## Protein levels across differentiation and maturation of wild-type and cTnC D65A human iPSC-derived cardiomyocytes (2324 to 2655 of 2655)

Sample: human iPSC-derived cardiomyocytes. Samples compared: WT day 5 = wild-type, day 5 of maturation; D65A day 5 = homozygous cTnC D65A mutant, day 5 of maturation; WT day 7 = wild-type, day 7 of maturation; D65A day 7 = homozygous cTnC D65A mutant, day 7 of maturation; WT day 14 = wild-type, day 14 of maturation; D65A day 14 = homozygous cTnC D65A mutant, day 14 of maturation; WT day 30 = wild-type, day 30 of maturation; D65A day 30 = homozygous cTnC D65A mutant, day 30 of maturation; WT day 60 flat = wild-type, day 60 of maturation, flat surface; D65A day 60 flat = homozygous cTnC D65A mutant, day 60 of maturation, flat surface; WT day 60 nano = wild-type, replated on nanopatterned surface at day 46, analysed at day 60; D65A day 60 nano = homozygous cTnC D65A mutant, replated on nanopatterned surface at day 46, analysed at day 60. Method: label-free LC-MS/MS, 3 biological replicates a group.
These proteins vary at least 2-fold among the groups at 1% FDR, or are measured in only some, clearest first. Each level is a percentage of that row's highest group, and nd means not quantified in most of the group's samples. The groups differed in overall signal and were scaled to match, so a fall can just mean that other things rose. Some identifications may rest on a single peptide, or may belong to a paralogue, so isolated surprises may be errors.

Gene	Protein id	WT day 5	D65A day 5	WT day 7	D65A day 7	WT day 14	D65A day 14	WT day 30	D65A day 30	WT day 60 flat	D65A day 60 flat	WT day 60 nano	D65A day 60 nano
MRPS26	Q9BYN8	46	41	35	31	51	86	67	63	100	72	83	91
PLIN3	O60664	32	42	51	37	44	66	100	100	71	46	70	77
HP1BP3	Q5SSJ5	34	61	38	53	49	76	67	69	100	82	50	91
TBRG4	Q969Z0	39	32	69	38	60	97	28	70	49	79	100	58
RPL10	P27635	100	76	82	66	55	33	59	48	51	37	40	32
ATIC	P31939	100	77	91	76	72	61	74	66	49	42	52	48
MED19	A0JLT2	100	69	92	44	37	28	36	41	30	49	31	24
ACTR3	P61158	36	81	30	67	48	53	71	60	60	73	68	100
SEPTIN10	Q9P0V9	57	36	55	48	49	55	87	77	96	98	86	100
TSR2	Q969E8	91	100	52	70	50	50	28	50	40	54	37	26
POGZ	Q7Z3K3	100	98	91	83	66	77	34	38	47	27	26	25
SMG6	Q86US8	95	100	96	64	50	60	27	36	34	35	92	22
CYC1	P08574	38	29	35	32	63	80	65	63	87	90	100	60
TBCD	J3KR97	45	25	25	29	47	55	45	66	38	100	41	29
SRP9	P49458	51	100	55	84	60	33	31	29	37	29	25	25
LSM2	Q9Y333	41	100	32	78	45	38	29	37	34	34	22	30
SRSF3	A0A087X2D0	89	100	78	84	50	49	46	47	37	61	31	34
PEX5	P50542	29	36	31	28	32	53	100	94	69	42	58	58
HSD17B11	Q8NBQ5	24	28	32	38	100	91	34	35	28	61	34	35
PRAF2	O60831	31	29	33	39	56	55	60	65	67	100	54	91
CEMIP2	Q9UHN6	29	22	42	32	53	49	78	54	88	47	100	84
MGAT4B	E5RFS3	nd	18	nd	nd	14	100	85	61	84	76	42	54
FRYL	O94915	25	23	41	29	35	49	76	73	69	61	100	73
GLYR1	Q49A26	82	100	60	81	42	33	39	30	41	34	40	37
PDXDC1	Q6P996	100	65	71	52	81	52	27	31	34	53	53	57
CBL	P22681	100	73	70	90	58	48	34	36	23	55	44	33
PRPF19	Q9UMS4	100	85	81	75	90	47	50	40	53	40	40	40
CBX3	Q13185	94	87	100	64	41	38	48	50	32	32	39	35
STX7	O15400	42	25	53	28	34	57	89	64	44	81	43	100
CELF1	G5EA30	55	78	69	78	100	54	48	26	23	31	36	24
PRSS8	Q16651	52	50	91	61	100	80	nd	nd	nd	nd	20	nd
SLC25A1	P53007	42	34	49	57	93	100	43	44	56	57	76	71
SNX12	A0A087X0R6	82	100	85	67	45	55	100	78	53	24	64	67
SMS	P52788	34	29	42	33	57	51	100	85	62	41	92	58
AARSD1	Q9BTE6	40	27	31	32	23	24	70	100	31	44	33	51
PMM2	H3BV55	50	57	100	45	48	31	26	41	22	35	32	25
RPAP3	Q9H6T3	100	79	69	48	48	26	35	36	29	32	35	28
ILF2	Q12905	85	100	94	73	52	40	29	31	31	51	29	76
NDUFS1	P28331	29	36	31	33	54	88	67	57	100	61	73	63
NME1-NME2	Q32Q12	95	40	77	53	56	36	100	70	48	37	68	65
NAA25	Q14CX7	64	52	100	59	49	46	54	56	29	45	39	31
HNRNPF	P52597	95	65	100	64	39	43	46	46	33	42	33	29
GNG7	O60262	29	nd	28	nd	37	39	nd	33	100	63	49	89
CCDC69	H0YBY5	22	100	nd	nd	nd	31	nd	nd	29	21	nd	24
SSR4	P51571	97	87	96	70	100	64	43	25	54	40	26	46
ALYREF	E9PB61	80	100	60	82	44	40	40	35	33	38	37	41
CENPV	Q7Z7K6	93	76	56	81	77	100	25	33	37	33	38	24
CPNE3	O75131	44	34	46	27	46	53	100	61	96	58	77	81
SH3GL3	Q99963	nd	nd	nd	nd	nd	36	100	89	37	50	49	69
ELP3	Q9H9T3	83	80	100	73	61	47	67	71	54	46	41	31
ACAA2	P42765	36	25	29	30	44	47	82	42	100	43	70	45
SYNE2	Q8WXH0	31	30	36	31	34	55	82	100	69	65	26	56
SYNCRIP	A0A7I2YQN2	91	83	100	74	72	52	51	64	43	32	48	39
EIF3D	O15371	93	100	76	85	66	49	65	54	54	41	52	54
STT3A	P46977	41	30	57	33	63	73	30	49	42	100	63	53
PPP1R7	H7C003	35	59	47	61	39	51	86	100	81	64	73	80
SLC44A2	Q8IWA5	30	39	28	58	45	100	72	88	76	75	81	77
ANAPC5	Q9UJX4	100	53	51	71	57	42	26	55	23	60	48	37
TRIM28	Q13263	100	90	100	63	56	51	42	38	44	29	34	37
LIMS2	Q7Z4I7	nd	nd	nd	nd	nd	nd	nd	12	nd	nd	99	100
DNM2	P50570	42	41	49	53	66	64	87	78	75	100	71	75
SIK3	H0Y4E8	53	26	43	42	61	79	84	100	96	98	79	48
GAPDH	P04406	32	28	36	30	38	50	97	100	85	77	61	52
INS	P01308	nd	nd	nd	nd	15	69	nd	28	100	58	12	11
NHLRC2	Q8NBF2	38	29	42	32	51	45	100	62	94	62	96	75
HNRNPH3	P31942	81	71	100	76	69	42	44	84	27	55	39	45
PFAS	O15067	100	94	81	75	49	60	78	56	51	56	27	43
PPP3CB	Q5F2F8	48	33	45	34	42	35	70	96	68	100	58	76
GOLGB1	Q14789	100	96	97	94	68	39	79	55	33	72	50	68
RHOA	P61586	47	37	55	50	83	82	67	58	86	100	85	82
SIX5	H0YLK1	70	100	38	29	nd	nd	13	14	nd	25	nd	nd
UTP4	Q969X6	100	84	72	78	55	52	52	29	29	49	25	31
PPIB	A0A7P0Z497	84	43	85	67	87	40	50	41	35	100	72	60
VPS53	Q5VIR6	60	30	67	51	55	84	64	96	50	100	66	71
SORBS2	O94875	84	100	57	99	57	30	48	33	42	34	39	49
ZMPSTE24	O75844	79	66	100	72	67	65	34	40	31	62	83	61
GANAB	Q14697	78	61	97	81	100	63	43	44	44	68	62	47
DYNC1I2	Q13409	42	39	41	40	50	59	91	77	84	75	100	94
TFIP11	Q9UBB9	80	96	100	68	59	68	39	55	29	55	54	43
GSTZ1	G3V5T0	45	41	35	39	50	63	100	78	84	60	84	75
LARP4B	Q92615	86	72	100	80	46	82	28	47	44	88	35	49
RPRD1B	Q9NQG5	70	100	72	78	81	68	35	45	37	34	29	28
ZNF146	Q15072	100	17	47	18	17	42	nd	19	14	38	12	nd
NSF	P46459	30	29	53	44	64	54	62	100	48	82	76	73
GAR1	Q9NY12	96	100	59	90	61	89	31	47	42	49	40	33
SH3GLB1	Q9Y371	30	39	69	81	54	68	66	41	72	41	100	62
F8W031	F8W031	82	84	98	99	100	48	37	74	44	42	27	31
WDR18	Q9BV38	100	69	66	82	72	62	79	42	60	53	62	28
SEC24B	O95487	26	26	55	30	36	45	41	61	37	52	100	51
MRPL50	Q8N5N7	25	64	40	43	25	100	44	84	56	46	67	73
DCTN1	E7EX90	32	42	27	46	36	39	86	78	74	63	59	100
MIOS	Q9NXC5	64	100	33	33	nd	nd	nd	25	nd	nd	nd	nd
RBM17	Q96I25	50	100	77	84	49	30	37	66	30	40	30	33
SNRPD3	P62318	100	94	59	91	85	56	39	45	46	48	34	38
SAFB2	Q14151	77	100	69	37	32	35	43	57	31	29	46	41
RPL35A	F8WB72	84	100	79	64	62	31	45	30	55	29	34	51
XPNPEP1	Q9NQW7	41	33	43	37	50	41	100	86	90	77	78	67
RTCA	O00442	43	52	26	57	51	63	100	79	75	47	69	70
CRTAP	O75718	100	69	79	62	92	63	28	29	45	86	47	67
YIF1B	K7ERY2	38	26	39	28	51	74	44	76	45	100	46	93
CLPTM1L	Q96KA5	28	33	53	52	77	79	44	69	87	100	77	85
IPO5	H0Y8C6	100	78	43	71	55	44	33	45	41	50	32	39
MATR3	A8MXP9	100	77	82	69	60	60	63	62	54	45	44	50
AKR1B1	P15121	43	30	35	29	31	30	80	49	100	69	96	81
ATXN2L	H3BUF6	100	95	79	84	66	31	40	40	84	38	55	29
RANGAP1	P46060	93	100	98	82	56	54	52	58	47	41	42	40
AQR	O60306	88	95	100	91	52	65	40	40	43	66	33	31
SRSF1	J3KTL2	100	90	80	95	66	57	44	56	33	56	31	30
TMEM43	Q9BTV4	49	41	47	49	63	70	31	29	44	100	60	44
CCDC110	E7EUS2	nd	nd	30	100	nd	nd	nd	nd	nd	nd	nd	nd
STAG2	Q8N3U4	100	78	88	63	55	46	31	53	50	54	35	34
ACTR1B	P42025	30	38	28	46	55	46	83	100	71	55	63	67
CUL5	Q93034	55	42	36	49	75	91	97	94	100	85	88	72
MAT2A	P31153	100	76	81	56	54	48	33	54	37	38	50	47
NUDCD1	Q96RS6	100	54	69	67	96	91	34	49	38	61	45	32
MVD	P53602	42	42	80	73	100	73	57	68	35	85	93	83
SUGP2	Q8IX01	29	34	30	35	35	52	81	100	44	38	84	59
KARS1	Q15046	65	100	72	86	67	55	41	49	45	39	54	44
MAGOH	P61326	89	96	87	100	85	55	53	56	42	53	53	37
KIF22	Q14807	100	95	43	50	nd	nd	nd	nd	nd	nd	nd	nd
ACADSB	P45954	46	30	41	32	84	85	48	56	83	69	94	100
NXF1	Q9UBU9	85	94	91	100	56	50	42	68	37	52	48	35
DNAJB1	A0A7I2V3K7	91	67	100	72	75	54	49	34	39	33	52	39
HSP90AA1	P07900	55	100	46	96	46	42	50	38	39	27	40	42
UTP23	Q9BRU9	100	41	67	52	78	24	nd	nd	nd	nd	nd	nd
SRM	P19623	100	65	83	93	75	79	52	49	33	65	53	51
CWC15	Q9P013	85	80	100	65	55	59	49	46	33	43	40	29
TNMD	Q9H2S6	nd	14	nd	nd	nd	nd	30	nd	99	100	nd	23
TRIM59-IFT80	H3BRJ5	100	59	74	50	33	38	55	57	36	52	35	43
USP5	P45974	36	30	59	33	37	67	82	100	66	58	86	57
EIF2A	Q9BY44	71	100	51	79	49	32	46	29	57	33	46	52
TOMM70	O94826	43	50	43	46	37	73	53	55	100	65	76	83
PHB1	P35232	38	30	48	33	62	99	83	69	100	64	88	98
RPLP2	P05387	77	73	70	77	73	51	100	66	48	30	43	68
RPA2	P15927	69	100	66	86	59	59	39	44	45	34	33	34
EEF2	P13639	88	89	93	100	73	78	50	47	56	48	46	55
MRPS30	Q9NP92	38	46	36	35	43	55	68	83	73	80	96	100
RACK1	P63244	100	80	99	81	71	68	54	51	45	45	61	45
SF3A3	Q12874	94	100	79	55	51	53	52	54	44	30	38	33
MRPS34	P82930	34	77	31	46	48	69	51	89	90	85	74	100
SART3	Q15020	100	68	64	70	90	64	51	54	58	64	42	33
DDX3X	O00571	90	86	66	100	62	48	36	32	37	58	40	36
KIF2A	A0A6Q8PG37	100	81	89	71	82	72	53	66	28	58	58	48
MCRIP1	I3L2L5	46	53	100	23	nd	nd	nd	nd	nd	nd	nd	nd
MRPS22	P82650	30	45	39	45	52	61	65	76	99	46	80	100
METAP2	F8VQZ7	100	85	73	62	37	33	47	44	40	51	37	43
KDM2B	F5GXC2	100	47	82	48	33	47	nd	nd	nd	nd	nd	nd
AAMP	C9JG97	100	54	99	64	35	50	41	57	47	56	37	51
IFITM3	A0A7P0T8W2	nd	78	nd	nd	nd	nd	nd	20	78	40	nd	100
TBC1D15	Q8TC07	64	60	64	68	50	47	96	82	60	39	51	100
IDH1	O75874	85	100	76	68	63	52	53	54	34	35	66	66
PCCB	C9JQS9	31	33	55	33	51	100	54	57	90	68	80	89
VWF	P04275	58	100	34	nd	nd	nd	nd	nd	nd	nd	nd	nd
OTUD6B	Q8N6M0	57	62	85	100	40	88	75	60	29	30	55	30
RETSAT	Q6NUM9	33	33	54	47	54	98	34	36	100	93	74	96
EIF4G1	Q04637	91	100	62	83	62	45	53	37	46	41	46	70
LEO1	Q8WVC0	100	79	94	67	49	45	54	72	36	39	45	30
SSB	P05455	100	74	81	87	56	48	57	61	45	42	52	42
TXN2	Q99757	37	40	33	41	44	60	84	78	100	78	90	89
SH2D3A	M0QZQ6	17	92	nd	57	27	nd	nd	nd	100	nd	nd	nd
UBE2I	P63279	80	95	100	85	60	53	50	59	41	45	48	39
EIF3A	Q14152	100	73	81	70	60	45	57	46	45	49	53	60
TOP2B	Q02880	75	100	65	91	55	79	40	68	69	88	41	40
SEC23A	F5H365	41	56	49	64	86	70	57	73	55	84	63	100
GAA	P10253	43	39	43	48	63	53	46	100	46	70	62	72
VPS13A	Q96RL7	63	30	71	33	74	53	89	72	67	100	93	99
GTPBP3	Q969Y2	55	70	76	81	100	94	34	35	42	87	100	31
CHORDC1	Q9UHD1	75	75	73	100	62	55	58	57	44	40	56	43
CLIC1	O00299	51	72	81	84	100	76	37	40	37	31	43	42
NUP62	P37198	92	99	100	80	56	50	57	57	49	52	43	41
HAUS8	Q9BT25	88	88	100	79	46	51	36	40	31	35	45	55
GNPAT	O15228	65	45	72	39	84	85	39	62	59	100	74	92
SRSF10	O75494	100	81	95	80	48	53	60	63	60	53	46	37
PHB2	Q99623	38	33	42	37	59	72	60	57	100	61	76	81
PDIA4	P13667	72	93	93	100	92	63	42	42	37	52	40	46
OPA1	O60313	41	45	34	54	61	59	58	59	94	76	61	100
APMAP	H0Y512	50	32	67	57	100	87	48	69	49	96	65	60
DNAJA1	P31689	98	77	100	89	49	63	66	57	51	57	57	52
SEPHS2	Q99611	35	45	49	32	72	87	100	86	84	35	50	53
WDR55	G3V1J0	38	100	10	66	25	nd	nd	nd	nd	nd	nd	nd
PAFAH1B1	P43034	63	39	43	40	59	90	78	78	95	100	96	91
TCAF1	Q9Y4C2	33	21	nd	nd	33	58	61	50	100	nd	nd	nd
HEXB	Q5URX0	52	32	56	40	78	45	67	52	60	60	65	100
DAP3	P51398	48	42	45	34	33	54	64	72	100	78	87	86
C9orf78	Q9NZ63	nd	18	64	54	62	100	nd	nd	70	nd	46	47
UACA	H0YNH8	34	39	56	46	63	100	85	90	88	67	93	55
NUBP2	Q9Y5Y2	53	57	54	39	56	61	100	79	90	42	75	71
MRRF	Q96E11	39	40	44	49	59	71	62	62	100	67	78	69
SELENOW	P63302	17	nd	60	12	43	100	75	95	96	30	58	43
GFPT2	O94808	43	34	43	34	43	81	50	93	86	100	81	71
PCMT1	P22061	33	34	57	39	68	61	98	72	100	61	78	78
CNOT1	A5YKK6	87	91	100	84	69	48	46	45	46	41	56	53
RBM19	Q9Y4C8	95	84	100	83	62	43	72	56	34	35	40	44
RPL23A	K7EJV9	91	73	100	74	68	51	55	52	42	46	56	35
UFL1	O94874	45	35	67	49	70	100	66	76	91	79	95	71
DYNC1I1	O14576	48	37	48	35	47	47	100	51	86	56	52	74
LMAN2	D6RBV2	57	42	78	51	98	87	73	68	60	100	71	100
GEMIN5	Q8TEQ6	83	100	72	94	60	76	33	39	46	44	46	35
SSBP1	Q04837	47	51	51	52	47	66	66	78	100	82	71	82
SFXN1	Q9H9B4	40	57	42	71	91	100	52	57	83	67	99	95
ABHD14A-ACY1	A0A1B0GW23	61	44	76	48	100	91	81	73	43	33	52	53
DYNLL2	Q96FJ2	nd	100	nd	20	nd	nd	nd	nd	nd	17	nd	nd
EEFSEC	P57772	43	33	43	48	50	64	59	73	100	72	59	58
CXADR	P78310	52	34	56	46	71	100	96	71	73	59	86	62
KIF5B	P33176	51	41	60	54	68	83	100	96	74	95	84	90
SUSD2	Q9UGT4	nd	nd	nd	nd	23	100	nd	nd	31	nd	60	21
RAD50	Q92878	80	84	100	96	56	50	46	81	36	52	43	44
NUTF2	P61970	43	37	45	42	50	49	72	69	79	100	72	69
CERT1	A0A2R8Y7C5	100	97	88	93	99	70	51	72	41	52	61	48
MMUT	P22033	37	73	36	47	73	63	44	59	94	74	75	100
EXOC1	Q9NV70	37	51	48	46	35	80	66	100	79	83	49	87
PIGS	Q96S52	46	37	75	56	71	78	69	100	76	97	83	78
HSP90B1	A0A7P0TAE1	64	76	96	95	100	71	44	40	40	44	48	42
CTDSPL	O15194	62	36	50	43	97	100	42	95	75	100	77	93
PPP1R21	Q6ZMI0	43	52	46	39	49	49	98	100	61	70	72	68
ALG10	F5H5T2	78	100	27	84	71	14	44	nd	36	24	27	20
RPL23	P62829	83	100	90	91	54	50	73	45	73	43	70	63
NPEPPS	E9PLK3	46	61	53	58	64	68	83	100	64	84	84	76
PRMT6	Q96LA8	43	18	35	43	46	54	100	65	nd	42	34	30
ALCAM	Q13740	100	82	96	83	96	76	76	83	41	47	72	57
EIF3I	A0A7I2V2M3	88	77	100	81	66	56	65	63	45	49	61	64
RENBP	A6NKZ2	nd	nd	nd	nd	nd	41	nd	75	67	100	nd	94
CADM1	Q9BY67	42	37	53	41	80	57	80	100	78	59	72	50
RPS3A	D6RG13	100	94	67	91	54	50	64	53	58	46	50	58
P4HB	P07237	40	54	62	69	100	85	56	51	60	76	76	94
VPS25	Q9BRG1	57	40	39	36	48	57	86	78	85	100	60	65
LYPLA2	O95372	86	64	89	66	100	60	93	58	74	40	55	46
STRN	O43815	50	40	57	46	51	52	100	72	93	73	79	66
PODXL	O00592	32	nd	35	23	nd	nd	100	nd	69	59	nd	46
OSTC	A0A087WUD3	43	18	19	37	43	49	nd	18	100	34	80	45
AARS2	Q5JTZ9	42	41	40	46	45	72	63	83	95	100	84	76
MTRES1	Q9P0P8	nd	23	nd	nd	45	26	68	70	100	47	53	75
COMMD9	Q9P000	66	100	71	36	46	40	81	71	90	36	69	65
INIP	Q9NRY2	32	42	100	22	25	nd	nd	nd	nd	nd	nd	nd
SDCBP	G5EA09	38	39	50	47	49	62	100	94	84	79	75	46
AKR1A1	P14550	44	43	44	37	61	53	53	76	99	100	64	89
ARF6	P62330	52	41	65	45	100	65	45	50	36	55	56	41
MFN1	Q8IWA4	47	42	44	67	72	90	51	58	95	100	99	89
RPL8	P62917	100	76	68	69	61	57	75	42	62	48	49	51
UBE2E1	H7C061	nd	100	nd	75	nd	nd	nd	nd	nd	nd	19	nd
HNRNPD	H0Y8G5	86	94	100	78	63	74	73	63	60	50	56	38
SEC22A	Q96IW7	31	nd	49	nd	66	100	nd	25	nd	40	nd	nd
ESYT2	A0A499FIX8	37	47	60	49	98	100	82	59	62	58	83	63
CACYBP	Q9HB71	91	83	100	73	70	45	46	56	38	43	67	52
HNRNPA3	P51991	92	93	100	95	84	87	72	76	57	66	52	49
LETM1	O95202	41	86	48	52	66	68	56	51	100	56	82	90
SLC25A13	Q9UJS0	92	68	94	80	100	94	45	52	75	57	76	42
PRPF6	O94906	97	100	60	79	65	45	56	47	46	38	41	54
CTNNB1	A0A2R8YCH5	42	44	58	66	91	73	100	71	86	47	79	54
PHGDH	O43175	76	100	73	96	96	45	52	72	54	67	38	57
ALDH7A1	A0A1B0GTG2	57	56	63	48	78	86	83	97	100	95	72	99
CARM1	Q86X55	98	100	90	94	87	52	47	47	74	58	47	42
RPSA	P08865	100	68	88	77	68	62	59	57	48	56	59	52
PPP1CB	P62140	44	67	49	60	73	83	64	73	98	100	82	76
MFSD9	F2Z2A2	64	31	100	38	nd	nd	nd	nd	nd	nd	nd	nd
FXR1	B4DXZ6	79	100	77	91	60	55	48	52	42	41	54	51
GNPDA1	P46926	100	78	83	74	65	54	57	66	47	41	55	49
SLC9A6	Q92581	22	45	nd	nd	nd	100	nd	45	39	nd	62	99
ACSL3	A0A7P0TA76	90	70	85	100	96	69	54	41	71	48	70	56
DDX39B	Q13838	100	91	96	79	69	73	65	64	53	59	56	47
TYRO3	Q06418	25	100	nd	33	nd	nd	nd	nd	nd	nd	nd	nd
UPF1	Q92900	100	99	83	90	69	60	62	56	49	47	58	56
VPS4B	O75351	100	92	73	83	61	70	45	56	57	49	61	42
MAGI1	Q96QZ7	nd	nd	77	26	50	nd	81	100	nd	nd	76	68
C16orf87	Q6PH81	73	44	100	36	nd	nd	nd	nd	nd	nd	nd	nd
RUVBL2	Q9Y230	100	53	69	75	61	62	58	52	53	49	46	41
RPL15	E7EQV9	93	80	91	100	80	77	65	71	63	69	85	42
UBE2J1	Q9Y385	56	28	76	88	100	37	34	39	nd	40	44	29
CCAR2	Q8N163	95	100	98	62	78	62	55	64	46	63	58	56
USHBP1	G8JLM4	nd	41	nd	23	76	nd	nd	nd	84	52	100	82
SAR1A	Q9NR31	61	48	50	63	74	71	43	65	72	100	73	73
CNDP2	Q96KP4	100	83	80	67	66	50	77	74	49	44	53	58
CLTC	A0A087WVQ6	74	45	74	61	81	83	81	78	54	90	100	100
DCBLD2	Q96PD2	nd	nd	nd	nd	14	26	nd	29	74	16	100	55
XPO1	O14980	98	70	100	81	69	60	57	71	51	56	54	48
TSPAN9	O75954	nd	nd	nd	nd	40	34	nd	nd	100	39	nd	49
SHROOM3	Q8TF72	nd	17	nd	100	91	33	20	25	nd	nd	12	nd
CCDC85A	Q96PX6	nd	70	nd	nd	nd	100	nd	36	32	24	nd	89
PDIA3	P30101	88	73	100	78	89	63	48	59	52	86	61	63
NXT1	Q9UKK6	71	42	38	37	nd	nd	nd	18	nd	100	nd	nd
NUP153	P49790	92	100	96	76	68	72	69	65	50	56	55	44
ROCK2	O75116	50	46	46	66	54	79	82	85	60	100	84	95
PLBD1	Q6P4A8	nd	nd	nd	nd	21	57	58	34	53	44	100	49
NKTR	P30414	nd	nd	nd	nd	nd	21	100	16	nd	28	60	17
BIN3	Q9NQY0	100	44	77	nd	44	20	42	66	41	nd	nd	65
ATP6V1A	P38606	100	62	94	85	97	80	57	70	50	64	73	60
HNRNPH2	P55795	49	48	68	48	53	80	100	77	86	71	85	69
GDI1	P31150	48	47	47	73	75	68	61	71	55	78	85	100
ADGRV1	A0A1X7SBU6	65	60	49	100	86	36	51	23	nd	53	35	30
RBBP7	Q16576	100	85	99	68	61	61	84	74	65	56	62	49
POTEE	Q6S8J3	100	90	51	53	nd	nd	33	23	nd	nd	27	40
SMAP1	A0A087X1X9	34	nd	nd	52	71	100	41	nd	nd	63	nd	50
RNF220	Q5TDE7	nd	nd	37	34	25	100	nd	nd	nd	nd	nd	nd
RNF114	Q9Y508	30	62	59	nd	nd	nd	69	73	nd	nd	60	100
YTHDF1	Q9BYJ9	100	53	69	47	56	35	nd	nd	nd	nd	nd	nd
DCAF11	H0YN92	nd	48	23	48	34	nd	nd	nd	100	nd	23	nd
DAB1	X6R4J9	nd	30	38	78	45	100	nd	nd	nd	nd	nd	34
CDC42SE2	Q9NRR3	100	58	31	32	63	32	92	29	nd	31	23	26
TRPC4AP	Q8TEL6	nd	37	nd	100	55	nd	nd	nd	nd	36	nd	78
LMO4	P61968	61	35	100	60	33	50	49	72	59	56	nd	47
SCAMP4	Q969E2	41	100	36	74	49	61	80	nd	nd	nd	nd	nd
PRKRIP1	Q9H875	100	83	89	nd	nd	nd	nd	nd	71	33	nd	37
VKORC1L1	Q8N0U8	nd	nd	nd	nd	nd	nd	44	51	38	100	51	64
MARCHF7	F5H6W4	nd	100	nd	nd	49	nd	nd	27	nd	nd	nd	34
HSPB6	A0A1X7SC65	nd	nd	nd	nd	nd	nd	27	nd	100	nd	68	nd
GATAD1	Q8WUU5	38	37	48	nd	46	51	nd	nd	100	56	nd	nd
FXN	Q16595	nd	nd	26	nd	40	nd	nd	42	72	29	100	57
CDC42EP4	Q9H3Q1	nd	39	nd	43	nd	nd	nd	nd	61	38	nd	100
TIMM29	Q9BSF4	38	51	nd	38	nd	nd	48	38	100	41	53	80
PEX3	P56589	nd	33	nd	nd	nd	nd	75	nd	100	nd	74	57
PLXNC1	O60486	nd	nd	nd	nd	nd	nd	nd	nd	46	100	nd	51
SNX15	Q9NRS6	54	40	nd	66	nd	nd	81	100	nd	nd	42	50
RAB3D	O95716	61	35	100	61	55	54	46	35	49	nd	54	55
MLF1	P58340	nd	nd	nd	38	nd	66	100	43	41	53	78	67
ATF7-NPFF	K7ELQ4	33	43	100	85	53	nd	nd	62	nd	nd	nd	62
SLC39A14	Q15043	70	65	100	44	34	78	nd	nd	nd	nd	40	nd
UBE2L6	E9PQT7	42	56	86	60	79	100	nd	73	45	51	28	69
PPIL6	B4DEK6	39	nd	82	47	36	53	nd	100	49	51	34	38
C12orf43	F5H7W8	100	45	nd	nd	nd	nd	nd	nd	nd	nd	nd	nd
FGF12	C9JIN3	nd	nd	42	nd	nd	nd	nd	nd	nd	100	nd	45
HOMER2	Q9NSB8	nd	nd	nd	nd	nd	60	nd	100	nd	54	96	40
DERL2	Q9GZP9	53	100	nd	85	nd	49	nd	nd	nd	nd	nd	74
VMA12	Q8N511	35	51	100	nd	nd	nd	74	51	33	nd	79	47
SURF6	O75683	57	65	100	nd	nd	nd	nd	nd	nd	nd	nd	nd
TLE5	K7ELE3	100	nd	51	nd	nd	nd	94	nd	nd	nd	nd	nd
NAA40	Q86UY6	nd	80	nd	100	nd	nd	nd	nd	nd	nd	nd	nd
LIN28B	A0A1B0GVD3	83	76	95	83	71	100	nd	nd	nd	nd	nd	nd
BCL7C	Q8WUZ0	89	100	88	nd	nd	nd	nd	nd	nd	nd	nd	nd
ADAMTSL1	A0A7P0T9B9	nd	nd	nd	nd	nd	nd	nd	nd	nd	100	nd	nd
ENDOG	Q14249	nd	nd	nd	nd	nd	nd	100	nd	nd	nd	nd	nd
CCDC65	F8VR42	nd	nd	nd	nd	nd	nd	100	nd	nd	nd	nd	nd
ZNF787	Q6DD87	nd	100	nd	nd	nd	nd	nd	nd	nd	nd	nd	nd